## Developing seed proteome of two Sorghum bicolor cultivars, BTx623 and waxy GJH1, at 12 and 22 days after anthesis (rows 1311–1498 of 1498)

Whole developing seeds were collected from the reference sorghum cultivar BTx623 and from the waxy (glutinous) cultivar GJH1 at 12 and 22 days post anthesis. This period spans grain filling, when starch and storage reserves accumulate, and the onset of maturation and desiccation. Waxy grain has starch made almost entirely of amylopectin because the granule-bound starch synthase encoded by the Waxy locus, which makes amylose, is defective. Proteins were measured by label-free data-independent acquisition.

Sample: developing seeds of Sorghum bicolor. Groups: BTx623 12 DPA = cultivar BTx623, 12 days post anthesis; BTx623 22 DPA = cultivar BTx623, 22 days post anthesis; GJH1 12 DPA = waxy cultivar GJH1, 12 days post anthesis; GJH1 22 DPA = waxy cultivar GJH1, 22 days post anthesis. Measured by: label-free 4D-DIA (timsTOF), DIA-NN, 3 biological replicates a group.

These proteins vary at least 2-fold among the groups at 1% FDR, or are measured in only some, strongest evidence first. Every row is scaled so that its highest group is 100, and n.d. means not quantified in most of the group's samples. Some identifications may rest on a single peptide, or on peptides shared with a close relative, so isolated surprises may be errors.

| symbol | protein | BTx623 12 DPA | BTx623 22 DPA | GJH1 12 DPA | GJH1 22 DPA |
| --- | --- | --- | --- | --- | --- |
| SORBI_3007G019000 | Small ribosomal subunit protein uS15 N-terminal domain-containing protein | 100 | 65 | 76 | 41 |
| SORBI_3001G426900 | Coronatine-insensitive protein 1 | 46 | 61 | 100 | 82 |
| SORBI_3003G239800 | Proteasome assembly chaperone 4 | 43 | 58 | 52 | 100 |
| SORBI_3002G217200 | Uncharacterized protein | 100 | 59 | 61 | 46 |
| SORBI_3004G247100 | Peptidase M48 domain-containing protein | 50 | 68 | 70 | 100 |
| SORBI_3010G134700 | peptidylprolyl isomerase | 100 | 90 | 97 | 39 |
| SORBI_3003G381900 | 2-C-methyl-D-erythritol 4-phosphate cytidylyltransferase, chloroplastic | 100 | 72 | 56 | 48 |
| SORBI_3005G003200 | Asparagine synthetase [glutamine-hydrolyzing] | n.d. | n.d. | 53 | 100 |
| SORBI_3003G067800 | UspA domain-containing protein | 45 | 64 | 59 | 100 |
| SORBI_3010G035400 | DUF1995 domain-containing protein | 100 | 44 | 55 | n.d. |
| SORBI_3003G162000 | Hydroxyethylthiazole kinase | 38 | 80 | 68 | 100 |
| GATC | Glutamyl-tRNA(Gln) amidotransferase subunit C, chloroplastic/mitochondrial | 100 | 53 | 80 | 44 |
| SORBI_3005G154000 | FAD/NAD(P)-binding domain-containing protein | 100 | 66 | 38 | n.d. |
| SORBI_3007G041200 | Cytochrome P450 | 100 | 52 | 49 | 86 |
| SORBI_3006G243500 | Alpha-N-acetylglucosaminidase | 100 | 38 | 67 | 75 |
| SORBI_3004G224766 | Carboxypeptidase | 85 | 100 | 56 | 47 |
| SORBI_3001G536700 | Uncharacterized protein | 75 | 41 | 100 | 68 |
| SORBI_3006G261400 | Peptidase S1 domain-containing protein | 100 | 61 | 81 | 42 |
| SORBI_3010G021300 | H15 domain-containing protein | 43 | 100 | 50 | 54 |
| SORBI_3009G010150 | Uncharacterized protein | 44 | 93 | 46 | 100 |
| SORBI_3001G399900 | COBRA C-terminal domain-containing protein | 41 | 53 | 73 | 100 |
| SORBI_3003G300300 | HTH La-type RNA-binding domain-containing protein | 83 | 53 | 100 | 41 |
| SORBI_3003G408000 | Large ribosomal subunit protein bL27c | 100 | 46 | 43 | n.d. |
| SORBI_3006G201400 | Seed specific protein Bn15D1B | 100 | 67 | 61 | 49 |
| SORBI_3002G367600 | Uncharacterized protein | 46 | 72 | 100 | 49 |
| SORBI_3002G029300 | PH domain-containing protein | 100 | 52 | 86 | 40 |
| SORBI_3003G087200 | Aspergillus nuclease S1 | 43 | 40 | 70 | 100 |
| SORBI_3001G048766 | Mitochondrial pyruvate carrier | 47 | n.d. | n.d. | 100 |
| SORBI_3008G127100 | CTP synthase | 100 | 89 | 59 | 48 |
| SORBI_3008G159300 | Uncharacterized protein | 62 | 76 | 41 | 100 |
| SORBI_3004G034000 | AMP-activated protein kinase glycogen-binding domain-containing protein | 48 | 96 | 74 | 100 |
| SORBI_3001G405800 | J domain-containing protein | 43 | 95 | 98 | 100 |
| SORBI_3009G091850 | Uncharacterized protein | 100 | 58 | 60 | 46 |
| SORBI_3004G339700 | At4g14310 8-bladed propeller domain-containing protein | 65 | 100 | 84 | 39 |
| SORBI_3002G052700 | peptidylprolyl isomerase | 100 | 98 | 47 | 77 |
| SORBI_3008G032600 | Saposin B-type domain-containing protein | 48 | 54 | 51 | 100 |
| SORBI_3009G055100 | Peroxidase | 69 | 100 | 42 | 47 |
| SORBI_3004G339900 | Uncharacterized protein | 100 | 41 | 66 | 41 |
| SORBI_3006G099900 | Plantacyanin | 100 | 43 | 98 | 72 |
| SORBI_3007G213300 | glycerophosphodiester phosphodiesterase | 73 | 86 | 46 | 100 |
| SORBI_3003G070800 | Glutathione hydrolase | 52 | 40 | 60 | 100 |
| SORBI_3002G030500 | Reticulon-like protein | 71 | 100 | 45 | 64 |
| SORBI_3001G509300 | Uncharacterized protein | 49 | 100 | 44 | 60 |
| SORBI_3007G126200 | Thioredoxin-like protein YLS8 | 100 | 96 | 69 | 46 |
| SORBI_3006G102000 | Plastid lipid-associated protein/fibrillin conserved domain-containing protein | 48 | 82 | 83 | 100 |
| rps8 | Small ribosomal subunit protein uS8c | 100 | 47 | 65 | n.d. |
| SORBI_3008G152600 | LIM zinc-binding domain-containing protein | 76 | 100 | 46 | 71 |
| SORBI_3010G207400 | Protein kinase domain-containing protein | 100 | 78 | 77 | 50 |
| SORBI_3010G144400 | Glycosyltransferase 61 catalytic domain-containing protein | 38 | n.d. | 100 | n.d. |
| SORBI_3004G113700 | C3H1-type domain-containing protein | 42 | 100 | 56 | n.d. |
| SORBI_3003G342600 | ALOG domain-containing protein | 100 | 91 | 45 | 54 |
| SORBI_3006G066400 | Cytochrome P450 | 69 | 79 | 49 | 100 |
| SORBI_3004G304100 | Uncharacterized protein | 54 | 48 | n.d. | 100 |
| SORBI_3006G049100 | Uncharacterized protein | 80 | 61 | 100 | 47 |
| SORBI_3003G271100 | Uncharacterized protein | 52 | 50 | 94 | 100 |
| SORBI_3006G206600 | peptidyl-tRNA hydrolase | 49 | 59 | 83 | 100 |
| SORBI_3006G103900 | PLAT domain-containing protein | 100 | 47 | 70 | 76 |
| SORBI_3003G152600 | Ubiquitin-like domain-containing protein | 48 | 61 | 100 | 96 |
| SORBI_3001G364800 | Mo25 family protein | 65 | 41 | 100 | 48 |
| SORBI_3004G204500 | Protein HHL1, chloroplastic | 100 | 40 | 62 | n.d. |
| SORBI_3003G257000 | THAP4-like heme-binding domain-containing protein | 100 | 79 | 65 | 46 |
| SORBI_3010G184100 | Uncharacterized protein | 58 | 47 | 97 | 100 |
| SORBI_3003G225800 | AAA+ ATPase domain-containing protein | 40 | 49 | 70 | 100 |
| SORBI_3002G300800 | Uncharacterized protein | 60 | 47 | 100 | 79 |
| SORBI_3009G040500 | Ribosome biogenesis protein NOP53 | 36 | 90 | 100 | n.d. |
| SORBI_3009G168300 | DUF1618 domain-containing protein | 71 | 100 | 48 | 54 |
| SORBI_3002G268700 | Hydroxymethylglutaryl-CoA synthase | 88 | 47 | 100 | 63 |
| rpl20 | Large ribosomal subunit protein bL20c | 100 | 42 | 47 | n.d. |
| SORBI_3006G243200 | beta-aspartyl-peptidase | 43 | 100 | 42 | 61 |
| SORBI_3007G076400 | Helicase C-terminal domain-containing protein | 54 | 44 | 79 | 100 |
| DHN2 | Dehydrin | 49 | 77 | 91 | 100 |
| SORBI_3002G139600 | Uncharacterized protein | 42 | 63 | 77 | 100 |
| SORBI_3006G102800 | Major facilitator superfamily (MFS) profile domain-containing protein | n.d. | n.d. | 100 | 45 |
| SORBI_3006G226500 | Nucleolar protein 10 | 95 | 100 | 59 | 49 |
| SORBI_3008G135300 | Osmotin-like protein | 48 | 100 | 58 | 92 |
| SORBI_3010G208400 | Lysosomal Pro-X carboxypeptidase | 100 | 79 | 43 | 74 |
| SORBI_3002G374400 | Erect panicle 2 protein | 100 | 50 | 96 | 49 |
| SORBI_3002G059600 | F-box domain-containing protein | 42 | 53 | 100 | 89 |
| SORBI_3001G092600 | BI1-like protein | n.d. | 95 | 41 | 100 |
| SORBI_3002G088200 | Uncharacterized protein | 100 | 42 | 82 | n.d. |
| SORBI_3001G309100 | CCHC-type domain-containing protein | 74 | 100 | 45 | n.d. |
| SORBI_3001G453200 | 3-ketoacyl-CoA synthase | 100 | 74 | 48 | n.d. |
| SORBI_3007G024100 | Uncharacterized protein | 100 | 49 | 76 | 55 |
| SORBI_3003G312400 | Dymeclin | 54 | 42 | 100 | 64 |
| SORBI_3001G058300 | Cell wall hydroxyproline-rich glycoprotein | 45 | 88 | n.d. | 100 |
| SORBI_3009G165800 | G10 protein | 100 | 99 | 44 | 64 |
| SORBI_3001G428500 | Uncharacterized protein | 46 | 49 | 94 | 100 |
| rps19 | Small ribosomal subunit protein uS19c | 100 | 43 | 47 | n.d. |
| SORBI_3003G015700 | Endoglucanase | 43 | 58 | 56 | 100 |
| SORBI_3009G191801 | Uncharacterized protein | 44 | 100 | n.d. | n.d. |
| SORBI_3003G149300 | Protein DETOXIFICATION | 90 | 50 | 100 | 47 |
| SORBI_3008G123500 | J domain-containing protein | 100 | 64 | 61 | 44 |
| SORBI_3002G249000 | AT-hook motif nuclear-localized protein | 100 | 88 | 47 | 67 |
| SORBI_3003G431100 | Glycosyltransferase 61 catalytic domain-containing protein | 100 | 74 | 45 | 46 |
| SORBI_3006G133700 | BZIP domain-containing protein | 92 | 67 | 100 | 48 |
| SORBI_3001G281500 | ATP-dependent Clp protease proteolytic subunit | 100 | 52 | 73 | 44 |
| SORBI_3004G080800 | EF-hand domain-containing protein | 45 | n.d. | 100 | 90 |
| SORBI_3003G280900 | Malic enzyme | 100 | 77 | 46 | 77 |
| SORBI_3006G152000 | Uncharacterized protein | n.d. | 54 | 47 | 100 |
| SORBI_3006G132700 | chitinase | 74 | 100 | 44 | 97 |
| SORBI_3002G237000 | FAS1 domain-containing protein | 68 | 48 | 100 | 75 |
| SORBI_3004G202300 | Eukaryotic translation initiation factor 4B1 | 100 | 76 | 70 | 46 |
| SORBI_3007G225200 | Nitronate monooxygenase domain-containing protein | 55 | 48 | 53 | 100 |
| SORBI_3002G172100 | non-specific serine/threonine protein kinase | 75 | 47 | 100 | 50 |
| SORBI_3002G056300 | H15 domain-containing protein | 100 | 75 | 49 | 47 |
| SORBI_3007G041400 | Protein ENHANCED DISEASE RESISTANCE 2 C-terminal domain-containing protein | 46 | 63 | 75 | 100 |
| SORBI_3002G276600 | Endoglucanase | 100 | 48 | 75 | 65 |
| SORBI_3005G167800 | Uncharacterized protein | 96 | 58 | 48 | 100 |
| SORBI_3007G210801 | JmjC domain-containing protein | 45 | 71 | 100 | n.d. |
| SORBI_3004G196200 | Cytochrome P450 724B1 | 59 | 84 | 46 | 100 |
| SORBI_3010G010700 | PHD-type domain-containing protein | 100 | 69 | 47 | n.d. |
| SORBI_3004G141200 | Cytochrome P450 73A33 | 49 | 49 | 100 | 81 |
| SORBI_3006G132100 | chitinase | n.d. | 51 | n.d. | 100 |
| SORBI_3002G243800 | Lipid-binding serum glycoprotein C-terminal domain-containing protein | 47 | 100 | 55 | 92 |
| SORBI_3003G082100 | SHSP domain-containing protein | n.d. | 75 | 45 | 100 |
| SORBI_3010G233500 | Cysteine proteinase | 67 | 47 | 54 | 100 |
| SORBI_3010G177100 | Protein kinase domain-containing protein | 49 | 59 | 67 | 100 |
| SORBI_3003G427300 | Uridine 5'-monophosphate synthase | 49 | 100 | 54 | 54 |
| SORBI_3010G255000 | Cell wall hydroxyproline-rich glycoprotein | 99 | 100 | 78 | 46 |
| SORBI_3010G232500 | Peroxidase | 85 | 48 | 79 | 100 |
| SORBI_3008G088857 | Amidohydrolase-related domain-containing protein | 48 | 100 | 47 | 85 |
| SORBI_3010G083100 | Alpha/beta hydrolase fold-3 domain-containing protein | 56 | 100 | 49 | 75 |
| SORBI_3003G130200 | Uncharacterized protein | n.d. | 100 | n.d. | 54 |
| SORBI_3004G012800 | RNA polymerase Rpb4/RPC9 core domain-containing protein | 94 | 100 | 71 | 48 |
| SORBI_3004G256300 | RNA polymerase Rpb4/RPC9 core domain-containing protein | 77 | 50 | 100 | 62 |
| SORBI_3004G171400 | glutathione transferase | 100 | 63 | 92 | 47 |
| SORBI_3006G261200 | Myb-like domain-containing protein | 50 | 100 | 63 | 77 |
| SORBI_3003G338801 | Expansin | 54 | 100 | 71 | 50 |
| SORBI_3010G140600 | BolA-like protein | 100 | 91 | 62 | 49 |
| SORBI_3003G179300 | Knottins-like domain-containing protein | 100 | 49 | n.d. | n.d. |
| SORBI_3003G323600 | Protein translation factor SUI1 homolog | 99 | 78 | 100 | 49 |
| SORBI_3001G514300 | glutathione transferase | 44 | 56 | n.d. | 100 |
| SORBI_3001G441800 | Fe2OG dioxygenase domain-containing protein | 100 | 75 | 80 | 50 |
| SORBI_3006G105300 | Uncharacterized protein | 100 | n.d. | 60 | n.d. |
| SORBI_3009G185800 | Protein translation factor SUI1 homolog | 61 | 58 | 100 | 48 |
| SORBI_3003G411100 | Omega-hydroxypalmitate O-feruloyl transferase | 100 | n.d. | 50 | 54 |
| SORBI_3004G137900 | Actin associated protein | 100 | 61 | 49 | n.d. |
| 19akb3 | 19kD-like alpha kafirin B3 | 49 | 100 | 58 | 83 |
| SORBI_3004G054600 | hydroxymethylbilane synthase | 100 | 59 | n.d. | 81 |
| rpl2-A | Large ribosomal subunit protein uL2cz/uL2cy | 100 | 57 | 58 | 50 |
| SORBI_3010G048600 | Glycosyltransferase | 53 | n.d. | 100 | n.d. |
| SORBI_3002G278800 | Uncharacterized protein | n.d. | n.d. | 100 | 51 |
| SORBI_3004G139100 | Uncharacterized protein | n.d. | 100 | n.d. | 51 |
| SORBI_3006G115000 | Small nuclear ribonucleoprotein Sm D1 | 100 | 83 | 49 | 54 |
| SORBI_3008G063800 | Bifunctional inhibitor/plant lipid transfer protein/seed storage helical domain-containing protein | n.d. | n.d. | 69 | 100 |
| SORBI_3004G315900 | Knottin scorpion toxin-like domain-containing protein | 100 | 86 | n.d. | 50 |
| SORBI_3003G228000 | Cytochrome P450 | 70 | 100 | n.d. | n.d. |
| SORBI_3003G294600 | Uncharacterized protein | 46 | 53 | n.d. | 100 |
| SORBI_3004G095500 | Cytochrome P450 711A1 | n.d. | n.d. | 100 | 52 |
| SORBI_3004G208700 | chitinase | n.d. | 100 | n.d. | 64 |
| SORBI_3010G221400 | Core Histone H2A/H2B/H3 domain-containing protein | 100 | 53 | 57 | n.d. |
| SORBI_3001G029600 | Uncharacterized protein | 100 | 53 | 71 | n.d. |
| SORBI_3002G401400 | VOC domain-containing protein | n.d. | 100 | n.d. | 61 |
| SORBI_3002G088600 | Glucose-1-phosphate adenylyltransferase | 100 | 51 | n.d. | n.d. |
| SORBI_3002G033900 | Photosystem I reaction center subunit psaK, chloroplastic | 100 | 56 | 80 | n.d. |
| SORBI_3005G136200 | chalcone synthase | n.d. | n.d. | 100 | 63 |
| SORBI_3001G145700 | Uncharacterized protein | n.d. | 100 | 40 | 57 |
| SORBI_3007G206100 | Uncharacterized protein | n.d. | 64 | 100 | n.d. |
| SORBI_3009G083600 | EF-hand domain-containing protein | 81 | 100 | n.d. | n.d. |
| SORBI_3004G324300 | Uncharacterized protein | 100 | 87 | n.d. | n.d. |
| SORBI_3010G256100 | Bifunctional inhibitor/plant lipid transfer protein/seed storage helical domain-containing protein | n.d. | 100 | n.d. | 66 |
| SORBI_3003G226300 | Neutral ceramidase | 100 | 90 | n.d. | n.d. |
| SORBI_3010G010600 | Uncharacterized protein | n.d. | n.d. | 68 | 100 |
| SORBI_3002G301900 | NADP-dependent oxidoreductase domain-containing protein | 74 | 100 | n.d. | n.d. |
| SORBI_3004G081100 | Arf-GAP domain-containing protein | n.d. | n.d. | 90 | 100 |
| SORBI_3003G187100 | Glutathione S-transferase | 100 | 81 | n.d. | n.d. |
| SORBI_3004G005900 | Peptidase S1 domain-containing protein | n.d. | 100 | n.d. | 84 |
| SORBI_3002G186500 | Mitochondrial pyruvate carrier | n.d. | 88 | 100 | n.d. |
| SORBI_3003G343200 | Bacterial surface antigen (D15) domain-containing protein | 90 | 100 | n.d. | n.d. |
| SORBI_3001G118600 | Uncharacterized protein | n.d. | 77 | 94 | 100 |
| SORBI_3003G082500 | SHSP domain-containing protein | n.d. | 100 | 86 | 82 |
| SORBI_3004G203000 | Cytochrome P450 | 100 | n.d. | 82 | n.d. |
| SORBI_3009G251600 | Cytochrome c oxidase subunit Vb | 100 | 93 | n.d. | n.d. |
| SORBI_3004G324900 | UVR domain-containing protein | n.d. | n.d. | 100 | 87 |
| SORBI_3004G280800 | Tan1-b | n.d. | n.d. | 87 | 100 |
| SORBI_3003G118100 | Protein kinase domain-containing protein | 91 | n.d. | 100 | n.d. |
| SORBI_3007G056200 | Uncharacterized protein | 91 | 88 | 100 | n.d. |
| SORBI_3002G224100 | Mitochondrial phosphate transporter | n.d. | n.d. | 100 | 91 |
| SORBI_3004G249400 | 3-ketoacyl-CoA synthase | 100 | 96 | n.d. | n.d. |
| SORBI_3001G327500 | Orotidine 5'-phosphate decarboxylase domain-containing protein | n.d. | n.d. | 100 | 96 |
| SORBI_3003G061200 | 5'-nucleotidase | n.d. | n.d. | 100 | 98 |
| SORBI_3003G075901 | Uncharacterized protein | n.d. | n.d. | 100 | 98 |
| SORBI_3008G171600 | Protein DETOXIFICATION | n.d. | n.d. | 100 | 100 |
| SORBI_3002G317500 | protein-serine/threonine phosphatase | n.d. | n.d. | n.d. | 100 |
| SORBI_3005G218500 | Dirigent protein | n.d. | 100 | n.d. | n.d. |
| SORBI_3001G235500 | Cytochrome P450 | n.d. | n.d. | n.d. | 100 |
| SORBI_3009G009400 | Uncharacterized protein | n.d. | n.d. | n.d. | 100 |
| SORBI_3009G009600 | Uncharacterized protein | n.d. | n.d. | n.d. | 100 |